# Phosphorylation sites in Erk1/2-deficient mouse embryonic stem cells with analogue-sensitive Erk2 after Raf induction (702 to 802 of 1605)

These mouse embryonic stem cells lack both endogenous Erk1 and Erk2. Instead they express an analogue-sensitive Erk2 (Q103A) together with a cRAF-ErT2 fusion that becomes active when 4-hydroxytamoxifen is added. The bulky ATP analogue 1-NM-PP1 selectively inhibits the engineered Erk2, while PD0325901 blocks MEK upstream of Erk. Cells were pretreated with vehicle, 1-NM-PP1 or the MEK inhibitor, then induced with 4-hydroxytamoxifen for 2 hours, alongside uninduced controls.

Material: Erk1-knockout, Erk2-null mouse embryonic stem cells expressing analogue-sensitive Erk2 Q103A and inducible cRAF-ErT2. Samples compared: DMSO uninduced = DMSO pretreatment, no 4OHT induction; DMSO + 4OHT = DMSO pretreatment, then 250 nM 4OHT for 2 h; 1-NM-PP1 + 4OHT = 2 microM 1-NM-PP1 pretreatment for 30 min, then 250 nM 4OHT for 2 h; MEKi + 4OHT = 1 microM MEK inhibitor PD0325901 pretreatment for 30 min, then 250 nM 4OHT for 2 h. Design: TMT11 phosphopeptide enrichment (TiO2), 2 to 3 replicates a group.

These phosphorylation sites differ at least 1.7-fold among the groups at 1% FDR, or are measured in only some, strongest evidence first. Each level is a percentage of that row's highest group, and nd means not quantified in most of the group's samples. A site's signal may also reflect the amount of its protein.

gene_name	residue	accession	protein	DMSO uninduced	DMSO + 4OHT	1-NM-PP1 + 4OHT	MEKi + 4OHT
Clcc1	S429	Q99LI2	Chloride channel CLIC-like protein 1	32	100	41	44
Epb41l2	S630	O70318	Band 4.1-like protein 2	27	56	77	100
Ints3	S1033	Q7TPD0	Integrator complex subunit 3	56	100	46	36
Mief1	T61	Q8BGV8	Mitochondrial dynamics protein MID51	29	32	42	100
Pcm1	S380	Q9R0L6	Pericentriolar material 1 protein	44	100	61	31
Hspbp1	S349	Q99P31	Hsp70-binding protein 1	47	100	46	36
Ndc80	S5	Q9D0F1	Kinetochore protein NDC80 homolog	36	100	28	32
Srpk2	S487	O54781	SRSF protein kinase 2	43	100	61	37
Anapc1	S688	P53995	Anaphase-promoting complex subunit 1	46	100	44	43
Rpain	S18	Q9CWY9	RPA-interacting protein	45	34	58	100
Hirip3	S106	Q8BLH7	HIRA-interacting protein 3	79	41	75	100
Dennd4a	S1151 and/or S1152	E9Q8V6	DENN domain containing 4A	27	100	56	65
Nrk	S847	Q9R0G8	Nik-related protein kinase	53	100	52	34
Cabin1	T2118	G3X8Q1	Calcineurin-binding protein cabin-1	38	100	51	35
SRSF7	S233	Q16629	Serine/arginine-rich splicing factor 7	100	66	53	28
Gab1	Y660	Q9QYY0	GRB2-associated-binding protein 1	33	100	53	60
Rbm10	S530	Q99KG3	RNA-binding protein 10	45	100	53	50
Ubxn2a	S54	Q99KJ0	UBX domain-containing protein 2A	42	100	42	43
Prpf38b	S470	Q80SY5	Pre-mRNA-splicing factor 38B	100	73	50	29
Ranbp2	S2088	Q9ERU9	E3 SUMO-protein ligase RanBP2	42	100	68	43
Cic	S1338 and/or S1343	Q924A2	Protein capicua homolog	100	89	84	27
Sos1	S1152	Q62245	Son of sevenless homolog 1	42	100	57	52
Tle4	S222	Q62441	Transducin-like enhancer protein 4	46	100	41	34
Map1b	S339	P14873	Microtubule-associated protein 1B	31	100	63	56
Rcc2	S49	Q8BK67	Protein RCC2	89	44	78	100
Gpatch8	S1002 and/or S1004	A2A6A1	G patch domain-containing protein 8	100	99	64	34
Ppig	S743 and/or T746	A2AR02	Peptidyl-prolyl cis-trans isomerase G	100	72	44	35
Mybl2	S475	P48972	Myb-related protein B	45	50	78	100
Usp6nl	S433	Q80XC3	USP6 N-terminal-like protein	82	100	60	33
Kat6b	S359	Q8BRB7	Histone acetyltransferase KAT6B	44	100	43	40
Cenpa	S22	O35216	Histone H3-like centromeric protein A	47	100	50	39
Cdc6	S129	O89033	Cell division control protein 6 homolog	100	73	43	29
Zwint	S216	Q9CQU5	Outer kinetochore KNL1 complex subunit ZWINT	33	52	64	100
Smyd3	S88	Q9CWR2	Histone-lysine N-methyltransferase SMYD3	100	65	48	27
LRCH3	S352	Q96II8	DISP complex protein LRCH3	37	100	47	51
Map3k3	S337	Q61084	Mitogen-activated protein kinase kinase kinase 3	54	100	69	41
Pold3	S150	Q9EQ28	DNA polymerase delta subunit 3	100	66	40	29
Mybbp1a	S1303	Q7TPV4	Myb-binding protein 1A	32	55	63	100
Rangap1	T411	P46061	Ran GTPase-activating protein 1	40	100	52	35
Epha2	S900	Q03145	Ephrin type-A receptor 2	43	100	73	48
Rab11fip5	S176	Q8R361	Rab11 family-interacting protein 5	29	48	73	100
Trpm7	S1502	Q923J1	Transient receptor potential cation channel subfamily M member 7	53	100	55	34
Cep170	S355	Q6A065	Centrosomal protein of 170 kDa	65	32	69	100
Luzp1	S261	Q8R4U7	Leucine zipper protein 1	41	100	53	45
Dennd2c	S213	Q6P9P8	DENN domain-containing protein 2C	38	100	59	32
Fkbpl	S38	O35450	FK506-binding protein-like	53	100	59	45
Kdm5b	T264	Q80Y84	Lysine-specific demethylase 5B	43	100	49	38
Ppig	S693	A2AR02	Peptidyl-prolyl cis-trans isomerase G	100	77	44	29
Fnbp4	S472	Q6ZQ03	Formin-binding protein 4	100	63	45	28
Tra2a	T22	Q6PFR5	Transformer-2 protein homolog alpha	100	73	57	36
Gatad2b	S339	Q8VHR5	Transcriptional repressor p66-beta	56	100	52	44
Lrch2	S526	Q3UMG5	Leucine-rich repeat and calponin homology domain-containing protein 2	28	100	38	44
Map4k1	S419	P70218	Mitogen-activated protein kinase kinase kinase kinase 1	46	100	55	53
Kdm5b	T263	Q80Y84	Lysine-specific demethylase 5B	41	100	51	37
Ybx1	S165	P62960	Y-box-binding protein 1	100	64	59	36
Nup214	S660	Q80U93	Nuclear pore complex protein Nup214	57	100	52	37
Ahctf1	T1954	Q8CJF7	Protein ELYS	45	100	60	35
Dicer1	S1466	Q8R418	Endoribonuclease Dicer	35	100	58	61
RPS6	S246	P62753	Small ribosomal subunit protein eS6	89	100	50	34
Pym1	T133	Q8CHP5	Partner of Y14 and mago	40	72	70	100
Jmy	S58	Q9QXM1	Junction-mediating and -regulatory protein	69	100	48	36
Rbmxl1/Rbmx	S212	Q91VM5	RNA binding motif protein, X-linked-like-1	27	44	56	100
Spen	T1021	Q62504	Msx2-interacting protein	100	69	42	33
Sugt1	S136	Q9CX34	Protein SGT1 homolog	37	40	59	100
Ubr4	T2712	A2AN08	E3 ubiquitin-protein ligase UBR4	100	59	58	28
Cbx3	S97	P23198	Chromobox protein homolog 3	100	53	39	29
Mtcl1	S541	Q3UHU5	Microtubule cross-linking factor 1	52	100	65	41
Wdr47	S312	Q8CGF6	WD repeat-containing protein 47	46	100	46	40
Pkp4	S509	Q68FH0	Plakophilin-4	55	100	57	39
Myo9b	S717	Q9QY06	Unconventional myosin-IXb	48	100	49	45
Ahctf1	S1507	Q8CJF7	Protein ELYS	43	100	49	35
Cep350	T1253	E9Q309	Centrosome-associated protein 350	69	100	76	34
Znf638	S486 and/or S488	Q61464	Zinc finger protein 638	100	68	59	35
Sec22b	S137	O08547	Vesicle-trafficking protein SEC22b	52	100	59	47
Chaf1b	T440	Q9D0N7	Chromatin assembly factor 1 subunit B	40	100	46	52
Rab3gap1	S540	Q80UJ7	Rab3 GTPase-activating protein catalytic subunit	49	34	54	100
Depdc5	S525	P61460	GATOR1 complex protein DEPDC5	100	78	61	35
MNAT1	T51	P51948	CDK-activating kinase assembly factor MAT1	100	56	45	33
Mcf2	S667	A2AEU1		30	100	49	47
Setd2	S459 and/or S460 and/or S462	E9Q5F9	Histone-lysine N-methyltransferase SETD2	100	85	43	31
Pcif1	T135	P59114	mRNA (2'-O-methyladenosine-N(6)-)-methyltransferase	43	100	47	44
Cdca2	S210	Q14B71	Cell division cycle-associated protein 2	100	42	57	83
Cep135	T1134	Q6P5D4	Centrosomal protein of 135 kDa	45	100	56	49
Tjap1	S523	Q9DCD5	Tight junction-associated protein 1	35	100	55	73
Lbr	S67	Q3U9G9	Delta(14)-sterol reductase LBR	100	82	45	30
Twf1	S143	Q91YR1	Twinfilin-1	44	100	52	51
Sall4	S811	Q8BX22	Sal-like protein 4	100	78	82	37
Fgd1	S135 and/or S149	P52734	FYVE, RhoGEF and PH domain-containing protein 1	36	100	58	45
Zc3hc1	S68	Q80YV2	Zinc finger C3HC-type protein 1	49	100	51	50
Pom121	S349	Q8K3Z9	Nuclear envelope pore membrane protein POM 121	61	100	52	39
Epb41l2	S86	O70318	Band 4.1-like protein 2	48	96	92	100
Smpd4	S574	Q6ZPR5	Sphingomyelin phosphodiesterase 4	39	100	48	48
Ptpn21	S673	Q62136	Tyrosine-protein phosphatase non-receptor type 21	40	30	57	100
Gpn1	S314	Q8VCE2	GPN-loop GTPase 1	47	100	47	37
Tbc1d10b	S673	Q8BHL3	TBC1 domain family member 10B	52	100	50	39
Mical3	S1216	Q8CJ19	[F-actin]-monooxygenase MICAL3	47	100	60	33
Larp1	S1032	Q6ZQ58	La-related protein 1	52	100	58	34
Zbtb11	S508	G5E8B9	Zinc finger and BTB domain-containing protein 11	47	100	51	45
Carmil1	S1295	Q6EDY6	F-actin-uncapping protein LRRC16A	62	100	50	35
Cobl	S235	Q5NBX1	Protein cordon-bleu	60	100	55	35
STK3	S392	Q13188	Serine/threonine-protein kinase 3	46	100	51	35